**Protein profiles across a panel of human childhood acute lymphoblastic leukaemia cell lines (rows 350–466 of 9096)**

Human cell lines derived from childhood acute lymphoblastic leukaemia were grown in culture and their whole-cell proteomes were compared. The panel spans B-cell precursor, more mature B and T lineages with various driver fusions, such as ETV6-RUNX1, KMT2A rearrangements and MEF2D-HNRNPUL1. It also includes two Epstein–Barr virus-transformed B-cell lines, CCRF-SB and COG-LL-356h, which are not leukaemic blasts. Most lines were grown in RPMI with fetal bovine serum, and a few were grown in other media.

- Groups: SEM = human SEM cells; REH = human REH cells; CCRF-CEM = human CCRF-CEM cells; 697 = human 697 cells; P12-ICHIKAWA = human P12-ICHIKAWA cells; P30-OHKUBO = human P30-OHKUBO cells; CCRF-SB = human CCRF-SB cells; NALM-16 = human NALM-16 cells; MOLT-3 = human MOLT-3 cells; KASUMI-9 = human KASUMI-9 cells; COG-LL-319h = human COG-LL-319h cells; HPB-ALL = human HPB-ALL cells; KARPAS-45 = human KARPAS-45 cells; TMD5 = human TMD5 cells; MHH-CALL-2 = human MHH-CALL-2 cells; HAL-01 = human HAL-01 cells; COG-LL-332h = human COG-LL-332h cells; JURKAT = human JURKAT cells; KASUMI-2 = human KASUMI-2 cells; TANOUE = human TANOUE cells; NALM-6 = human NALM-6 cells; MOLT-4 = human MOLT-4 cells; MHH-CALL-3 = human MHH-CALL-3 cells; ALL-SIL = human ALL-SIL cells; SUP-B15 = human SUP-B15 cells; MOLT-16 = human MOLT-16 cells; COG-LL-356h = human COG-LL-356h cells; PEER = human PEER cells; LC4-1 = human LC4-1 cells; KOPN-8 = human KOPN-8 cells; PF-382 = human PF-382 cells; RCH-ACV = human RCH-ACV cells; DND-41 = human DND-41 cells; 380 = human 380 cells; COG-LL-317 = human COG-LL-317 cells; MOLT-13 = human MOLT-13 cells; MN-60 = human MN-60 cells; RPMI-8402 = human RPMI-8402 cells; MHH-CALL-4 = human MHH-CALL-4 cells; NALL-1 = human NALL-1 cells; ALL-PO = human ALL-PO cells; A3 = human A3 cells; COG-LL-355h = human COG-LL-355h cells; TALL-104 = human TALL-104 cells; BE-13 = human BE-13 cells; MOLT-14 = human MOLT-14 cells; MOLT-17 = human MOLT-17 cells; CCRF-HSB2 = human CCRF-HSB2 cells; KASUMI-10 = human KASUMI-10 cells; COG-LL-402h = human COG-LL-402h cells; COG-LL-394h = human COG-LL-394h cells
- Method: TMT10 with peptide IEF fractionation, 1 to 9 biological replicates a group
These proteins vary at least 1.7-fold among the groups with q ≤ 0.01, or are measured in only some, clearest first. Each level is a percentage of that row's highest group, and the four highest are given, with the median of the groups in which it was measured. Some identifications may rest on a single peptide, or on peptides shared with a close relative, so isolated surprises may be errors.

| Gene | Description | Levels |
| --- | --- | --- |
| TRAF5 | TNF receptor-associated factor 5 | TALL-104 (100), P30-OHKUBO (68), KASUMI-2 (63), CCRF-HSB2 (61), median of 51 (37) |
| MAP1A | microtubule associated protein 1A | JURKAT (100), COG-LL-332h (93), RCH-ACV (89), COG-LL-402h (87), median of 51 (38) |
| SIAE | Sialate O-acetylesterase | KASUMI-10 (100), TMD5 (86), COG-LL-355h (40), MN-60 (34), median of 51 (15) |
| GLCCI1 | Glucocorticoid-induced transcript 1 protein | KARPAS-45 (100), HPB-ALL (66), LC4-1 (57), PEER (53), median of 51 (30) |
| CASP10 | Caspase-10 | TALL-104 (100), NALM-16 (55), BE-13 (53), ALL-SIL (49), median of 51 (23) |
| TRIM22 | E3 ubiquitin-protein ligase TRIM22 | KASUMI-10 (100), MHH-CALL-4 (90), 380 (71), COG-LL-394h (65), median of 51 (41) |
| CHI3L2 | Chitinase-3-like protein 2 | P12-ICHIKAWA (100), MOLT-14 (70), BE-13 (67), CCRF-SB (58), median of 51 (9) |
| TTC7B | Tetratricopeptide repeat protein 7B | TALL-104 (100), HAL-01 (66), PEER (57), CCRF-HSB2 (50), median of 51 (17) |
| PSTPIP2 | Proline-serine-threonine phosphatase-interacting protein 2 | NALM-16 (100), LC4-1 (94), TMD5 (76), TALL-104 (64), median of 51 (10) |
| SCPEP1 | Retinoid-inducible serine carboxypeptidase | KASUMI-10 (100), MHH-CALL-2 (56), TMD5 (50), SEM (44), median of 51 (23) |
| DLG5 | Disks large homolog 5 | TALL-104 (100), MOLT-16 (70), MOLT-17 (68), COG-LL-332h (60), median of 51 (30) |
| MAPK12 | Mitogen-activated protein kinase 12 | ALL-PO (100), NALL-1 (97), MN-60 (89), LC4-1 (88), median of 51 (35) |
| DOCK8 | Dedicator of cytokinesis protein 8 | TALL-104 (100), COG-LL-355h (96), ALL-SIL (87), BE-13 (86), median of 51 (58) |
| CD79B | B-cell antigen receptor complex-associated protein beta chain | TANOUE (100), SUP-B15 (83), 380 (68), NALM-6 (66), median of 51 (25) |
| TNFRSF1B | Tumor necrosis factor receptor superfamily member 1B | TALL-104 (100), CCRF-SB (56), MHH-CALL-4 (45), COG-LL-356h (40), median of 51 (12) |
| TASL | TLR adapter interacting with SLC15A4 on the lysosome | COG-LL-402h (100), COG-LL-319h (83), KASUMI-10 (72), TMD5 (70), median of 51 (19) |
| TLE4 | Transducin-like enhancer protein 4 | RCH-ACV (100), MHH-CALL-3 (86), NALL-1 (80), NALM-6 (77), median of 51 (27) |
| PFKFB2 | 6-phosphofructo-2-kinase/fructose-2,6-bisphosphatase 2 | PF-382 (100), JURKAT (93), MOLT-3 (78), 380 (68), median of 51 (19) |
| EXD2 | Exonuclease 3'-5' domain-containing protein 2 | NALM-16 (100), BE-13 (91), TANOUE (86), KARPAS-45 (84), median of 51 (46) |
| IL7R | Interleukin-7 receptor subunit alpha | MHH-CALL-3 (100), COG-LL-319h (100), RCH-ACV (86), COG-LL-402h (84), median of 51 (26) |
| ANGPTL2 | Angiopoietin-related protein 2 | REH (100), SEM (59), CCRF-SB (57), COG-LL-355h (56), median of 50 (19) |
| SYK | Tyrosine-protein kinase SYK | 380 (100), COG-LL-394h (89), COG-LL-355h (89), COG-LL-402h (81), median of 51 (34) |
| PHKA1 | Phosphorylase b kinase regulatory subunit alpha, skeletal muscle isoform | A3 (100), PEER (86), HPB-ALL (79), BE-13 (75), median of 51 (14) |
| NMNAT3 | nicotinamide nucleotide adenylyltransferase 3 | KARPAS-45 (100), RPMI-8402 (95), PEER (78), BE-13 (77), median of 51 (16) |
| GNPDA1 | Glucosamine-6-phosphate deaminase 1 | COG-LL-355h (100), MOLT-4 (69), DND-41 (66), MOLT-3 (63), median of 51 (27) |
| ZAP70 | Tyrosine-protein kinase ZAP-70 | COG-LL-402h (100), TALL-104 (91), MOLT-4 (90), RPMI-8402 (88), median of 51 (44) |
| GPD2 | Glycerol-3-phosphate dehydrogenase, mitochondrial | CCRF-SB (100), TMD5 (93), 697 (91), LC4-1 (86), median of 51 (44) |
| FAM78A | Protein FAM78A | TALL-104 (100), KASUMI-10 (52), MOLT-16 (44), HAL-01 (44), median of 51 (18) |
| TMEM231 | Transmembrane protein 231 | NALM-16 (100), LC4-1 (70), MHH-CALL-2 (57), MOLT-14 (54), median of 51 (22) |
| PTPN22 | protein tyrosine phosphatase non-receptor type 22 | TALL-104 (100), COG-LL-317 (76), MOLT-16 (48), MOLT-17 (45), median of 51 (18) |
| MDK | midkine | RCH-ACV (100), 697 (94), KASUMI-9 (75), HAL-01 (61), median of 51 (17) |
| TCEAL4 | Transcription elongation factor A protein-like 4 | RPMI-8402 (100), TMD5 (94), NALM-16 (94), DND-41 (81), median of 51 (37) |
| PRKCZ | Protein kinase C zeta type | COG-LL-402h (100), COG-LL-317 (87), KASUMI-2 (86), COG-LL-319h (77), median of 51 (13) |
| FMNL2 | Formin-like protein 2 | SEM (100), KASUMI-2 (89), 697 (75), RCH-ACV (60), median of 51 (20) |
| TAGLN2 | Transgelin-2 | TALL-104 (100), NALL-1 (83), CCRF-HSB2 (76), ALL-PO (76), median of 51 (53) |
| ATL3 | Atlastin-3 | COG-LL-394h (100), RPMI-8402 (93), TALL-104 (88), ALL-PO (84), median of 51 (55) |
| STAT5A | signal transducer and activator of transcription 5A | PEER (100), BE-13 (99), P12-ICHIKAWA (70), CCRF-CEM (58), median of 51 (25) |
| ZNF347 | Zinc finger protein 347 | COG-LL-394h (100), TMD5 (62), MOLT-3 (60), REH (54), median of 47 (40) |
| IRF4 | Interferon regulatory factor 4 | COG-LL-356h (100), CCRF-SB (95), SUP-B15 (40), MHH-CALL-3 (39), median of 51 (18) |
| TOR4A | Torsin-4A | COG-LL-394h (100), TALL-104 (99), SUP-B15 (85), MHH-CALL-4 (71), median of 51 (20) |
| STARD13 | StAR-related lipid transfer protein 13 | COG-LL-394h (100), COG-LL-355h (68), TMD5 (68), HAL-01 (60), median of 51 (12) |
| ARHGEF9 | Cdc42 guanine nucleotide exchange factor 9 | P30-OHKUBO (100), LC4-1 (83), KASUMI-9 (75), COG-LL-394h (57), median of 51 (16) |
| AS3MT | Arsenite methyltransferase | LC4-1 (100), P30-OHKUBO (92), COG-LL-402h (87), REH (81), median of 51 (31) |
| PKN3 | Serine/threonine-protein kinase N3 | NALM-6 (100), NALM-16 (58), HAL-01 (58), TMD5 (56), median of 51 (23) |
| E2F5 | Transcription factor E2F5 | MN-60 (100), 697 (68), JURKAT (53), ALL-SIL (52), median of 51 (24) |
| PAWR | PRKC apoptosis WT1 regulator protein | MN-60 (100), HAL-01 (93), KASUMI-2 (91), NALL-1 (82), median of 51 (48) |
| BACH2 | Transcription regulator protein BACH2 | 380 (100), COG-LL-402h (85), NALM-6 (65), COG-LL-319h (62), median of 51 (20) |
| LPIN2 | Phosphatidate phosphatase LPIN2 | NALM-16 (100), MHH-CALL-2 (56), TMD5 (44), SUP-B15 (38), median of 51 (18) |
| ITGB2 | Integrin beta-2 | TALL-104 (100), ALL-SIL (42), CCRF-HSB2 (41), KASUMI-10 (34), median of 51 (18) |
| DOCK10 | Dedicator of cytokinesis protein 10 | TALL-104 (100), 697 (73), KOPN-8 (57), KASUMI-2 (47), median of 51 (25) |
| PYHIN1 | Pyrin and HIN domain-containing protein 1 | TALL-104 (100), COG-LL-355h (92), MN-60 (79), MOLT-16 (69), median of 51 (9) |
| SLC2A5 | Solute carrier family 2, facilitated glucose transporter member 5 | COG-LL-355h (100), COG-LL-394h (93), MHH-CALL-4 (81), KASUMI-10 (72), median of 51 (9) |
| PCDH9 | protocadherin 9 | KOPN-8 (100), HPB-ALL (59), TANOUE (27), KASUMI-2 (24), median of 51 (8) |
| PI4K2A | Phosphatidylinositol 4-kinase type 2-alpha | TALL-104 (100), KASUMI-10 (99), MOLT-4 (88), COG-LL-317 (88), median of 51 (65) |
| TEC | Tyrosine-protein kinase Tec | NALL-1 (100), 697 (81), KOPN-8 (74), MHH-CALL-2 (57), median of 51 (27) |
| ICOSLG | ICOS ligand | KOPN-8 (100), KASUMI-10 (98), MHH-CALL-2 (84), HAL-01 (81), median of 51 (25) |
| EIF1AY | Eukaryotic translation initiation factor 1A, Y-chromosomal | MOLT-3 (100), HPB-ALL (95), COG-LL-332h (94), MOLT-4 (91), median of 51 (32) |
| TRMT5 | tRNA (guanine(37)-N(1))-methyltransferase | MN-60 (100), A3 (88), JURKAT (83), PF-382 (67), median of 51 (49) |
| DHX32 | Putative pre-mRNA-splicing factor ATP-dependent RNA helicase DHX32 | LC4-1 (100), P30-OHKUBO (76), NALM-16 (70), KASUMI-9 (69), median of 48 (18) |
| PDLIM2 | PDZ and LIM domain protein 2 | TALL-104 (100), ALL-SIL (47), CCRF-HSB2 (39), DND-41 (36), median of 51 (15) |
| TRIM36 | E3 ubiquitin-protein ligase TRIM36 | CCRF-HSB2 (100), CCRF-CEM (63), MOLT-16 (63), PF-382 (54), median of 51 (13) |
| ELOVL2 | Very long chain fatty acid elongase 2 | LC4-1 (100), 697 (62), P30-OHKUBO (57), MHH-CALL-3 (51), median of 51 (9) |
| ALDH3A2 | aldehyde dehydrogenase 3 family member A2 | TMD5 (100), HAL-01 (75), NALM-16 (71), KASUMI-2 (69), median of 51 (33) |
| SIRPG | Signal-regulatory protein gamma | MOLT-17 (100), TALL-104 (93), MOLT-16 (71), COG-LL-317 (48), median of 50 (4) |
| ECPAS | Ecm29 proteasome adaptor and scaffold | KARPAS-45 (100), 697 (97), TANOUE (96), SUP-B15 (91), median of 51 (64) |
| GGH | Gamma-glutamyl hydrolase | SUP-B15 (100), MHH-CALL-3 (83), RCH-ACV (73), RPMI-8402 (68), median of 51 (31) |
| HEMGN | Hemogen | MOLT-13 (100), COG-LL-317 (96), MOLT-17 (75), RPMI-8402 (66), median of 51 (8) |
| RTN4RL2 | Reticulon-4 receptor-like 2 | COG-LL-355h (100), REH (78), 697 (76), MHH-CALL-4 (69), median of 51 (20) |
| AIF1L | Allograft inflammatory factor 1-like | COG-LL-394h (100), RPMI-8402 (66), A3 (64), MOLT-3 (58), median of 51 (6) |
| IRF5 | interferon regulatory factor 5 | COG-LL-356h (100), CCRF-SB (98), COG-LL-394h (43), KASUMI-10 (39), median of 51 (14) |
| DOCK2 | Dedicator of cytokinesis protein 2 | MOLT-13 (100), BE-13 (91), COG-LL-355h (90), TALL-104 (90), median of 51 (64) |
| RAB33A | Ras-related protein Rab-33A | A3 (100), MOLT-13 (97), P12-ICHIKAWA (96), COG-LL-332h (93), median of 51 (37) |
| CARD11 | Caspase recruitment domain-containing protein 11 | TALL-104 (100), KOPN-8 (56), MOLT-13 (45), MOLT-16 (45), median of 51 (23) |
| ANXA6 | annexin A6 | CCRF-SB (100), COG-LL-356h (85), TALL-104 (71), JURKAT (58), median of 51 (30) |
| CBS | Cystathionine beta-synthase | SUP-B15 (100), HAL-01 (66), LC4-1 (65), MOLT-3 (63), median of 51 (17) |
| SLC25A24 | Mitochondrial adenyl nucleotide antiporter SLC25A24 | COG-LL-355h (100), TALL-104 (97), TMD5 (84), KASUMI-10 (79), median of 51 (41) |
| IQGAP2 | Ras GTPase-activating-like protein IQGAP2 | MOLT-13 (100), TALL-104 (97), CCRF-HSB2 (89), MOLT-17 (66), median of 51 (34) |
| ATL1 | Atlastin-1 | BE-13 (100), CCRF-HSB2 (78), PEER (71), CCRF-CEM (70), median of 51 (12) |
| KSR1 | kinase suppressor of ras 1 | CCRF-SB (100), TALL-104 (97), COG-LL-356h (95), MHH-CALL-4 (63), median of 51 (19) |
| ANXA2 | Annexin A2 | SEM (100), TALL-104 (94), CCRF-HSB2 (83), TMD5 (82), median of 51 (25) |
| HIP1R | Huntingtin-interacting protein 1-related protein | COG-LL-402h (100), 380 (94), MHH-CALL-3 (74), KASUMI-2 (73), median of 51 (34) |
| FKBP5 | Peptidyl-prolyl cis-trans isomerase FKBP5 | ALL-PO (100), KARPAS-45 (99), ALL-SIL (85), BE-13 (77), median of 51 (50) |
| SPART | Spartin | SEM (100), KASUMI-2 (74), COG-LL-394h (74), NALL-1 (57), median of 51 (17) |
| NUDT12 | NAD-capped RNA hydrolase NUDT12 | SEM (100), COG-LL-402h (70), KASUMI-2 (54), CCRF-SB (49), median of 51 (15) |
| GPRIN1 | G protein-regulated inducer of neurite outgrowth 1 | MHH-CALL-4 (100), KASUMI-10 (94), KOPN-8 (93), 697 (86), median of 51 (43) |
| WT1 | WT1 transcription factor | KARPAS-45 (100), BE-13 (68), ALL-PO (43), HPB-ALL (40), median of 51 (14) |
| SRGAP3 | SLIT-ROBO Rho GTPase-activating protein 3 | COG-LL-317 (100), MOLT-17 (70), MOLT-16 (57), COG-LL-332h (53), median of 51 (16) |
| CORO2A | Coronin-2A | HPB-ALL (100), CCRF-HSB2 (64), CCRF-CEM (57), TALL-104 (53), median of 51 (14) |
| ESAM | Endothelial cell-selective adhesion molecule | TMD5 (100), SUP-B15 (96), COG-LL-356h (89), CCRF-SB (64), median of 51 (13) |
| CD37 | Leukocyte antigen CD37 | COG-LL-356h (100), 380 (83), MN-60 (58), P12-ICHIKAWA (52), median of 51 (13) |
| EFNB2 | Ephrin-B2 | KOPN-8 (100), MOLT-14 (72), REH (70), LC4-1 (64), median of 51 (13) |
| CDC42BPB | Serine/threonine-protein kinase MRCK beta | SUP-B15 (100), NALM-16 (89), HAL-01 (79), NALM-6 (79), median of 51 (15) |
| SH3PXD2A | SH3 and PX domain-containing protein 2A | COG-LL-402h (100), COG-LL-319h (64), MHH-CALL-3 (63), COG-LL-394h (61), median of 51 (23) |
| MAPK13 | Mitogen-activated protein kinase 13 | COG-LL-355h (100), KASUMI-9 (75), REH (70), TMD5 (58), median of 51 (20) |
| RASSF2 | Ras association domain-containing protein 2 | TALL-104 (100), SUP-B15 (75), 380 (75), COG-LL-356h (72), median of 51 (43) |
| TLE1 | Transducin-like enhancer protein 1 | REH (100), COG-LL-319h (84), COG-LL-402h (84), MHH-CALL-3 (74), median of 51 (28) |
| ACOT9 | Acyl-coenzyme A thioesterase 9, mitochondrial | KASUMI-10 (100), ALL-PO (84), TALL-104 (83), COG-LL-355h (72), median of 51 (38) |
| MAP3K5 | Mitogen-activated protein kinase kinase kinase 5 | CCRF-SB (100), COG-LL-356h (91), KARPAS-45 (74), 697 (38), median of 51 (17) |
| ICAM1 | Intercellular adhesion molecule 1 | COG-LL-356h (100), CCRF-SB (72), MN-60 (71), TANOUE (41), median of 51 (16) |
| MLLT3 | Protein AF-9 | COG-LL-394h (100), ALL-SIL (77), BE-13 (71), KARPAS-45 (63), median of 51 (25) |
| PTPRJ | Receptor-type tyrosine-protein phosphatase eta | TALL-104 (100), CCRF-HSB2 (49), ALL-SIL (48), TMD5 (35), median of 51 (17) |
| PRDX1 | Peroxiredoxin-1 | TMD5 (100), COG-LL-394h (95), NALM-16 (81), SUP-B15 (75), median of 51 (30) |
| GNA12 | Guanine nucleotide-binding protein subunit alpha-12 | COG-LL-402h (100), NALM-16 (78), MHH-CALL-4 (77), COG-LL-394h (75), median of 51 (36) |
| DENND1B | DENN domain-containing protein 1B | TALL-104 (100), ALL-SIL (99), KARPAS-45 (97), MOLT-16 (95), median of 51 (49) |
| APBB1IP | Amyloid beta A4 precursor protein-binding family B member 1-interacting protein | COG-LL-402h (100), 380 (93), COG-LL-319h (93), MHH-CALL-3 (85), median of 51 (53) |
| CPNE8 | Copine-8 | SEM (100), COG-LL-356h (62), CCRF-SB (56), MHH-CALL-3 (45), median of 51 (10) |
| LACTB | Serine beta-lactamase-like protein LACTB, mitochondrial | CCRF-SB (100), TALL-104 (96), COG-LL-356h (85), MOLT-13 (57), median of 51 (25) |
| BLNK | B-cell linker protein | SUP-B15 (100), MHH-CALL-3 (90), COG-LL-402h (80), COG-LL-319h (78), median of 51 (28) |
| CRAT | Carnitine O-acetyltransferase | LC4-1 (100), COG-LL-355h (94), MHH-CALL-3 (87), COG-LL-394h (85), median of 51 (29) |
| ECI1 | Enoyl-CoA delta isomerase 1, mitochondrial | TMD5 (100), LC4-1 (99), MHH-CALL-4 (96), REH (94), median of 51 (61) |
| GSTM3 | Glutathione S-transferase Mu 3 | BE-13 (100), RPMI-8402 (99), PEER (76), A3 (70), median of 51 (9) |
| ABTB3 | Ankyrin repeat- and BTB/POZ domain-containing protein 3 | COG-LL-317 (100), TMD5 (55), KASUMI-10 (54), KASUMI-9 (53), median of 51 (24) |
| MTMR8 | Phosphatidylinositol-3,5-bisphosphate 3-phosphatase MTMR8 | KARPAS-45 (100), COG-LL-332h (85), MOLT-17 (67), REH (51), median of 51 (32) |
| PCCA | Propionyl-CoA carboxylase alpha chain, mitochondrial | LC4-1 (100), KASUMI-10 (82), TALL-104 (82), COG-LL-355h (80), median of 51 (49) |
| ISYNA1 | Inositol-3-phosphate synthase 1 | PEER (100), TANOUE (77), RPMI-8402 (76), REH (62), median of 51 (14) |
| OSBPL1A | Oxysterol-binding protein-related protein 1 | LC4-1 (100), KASUMI-9 (90), P30-OHKUBO (85), KASUMI-10 (82), median of 51 (40) |
| ALDH7A1 | Alpha-aminoadipic semialdehyde dehydrogenase | TMD5 (100), COG-LL-394h (99), MHH-CALL-3 (98), COG-LL-402h (95), median of 51 (25) |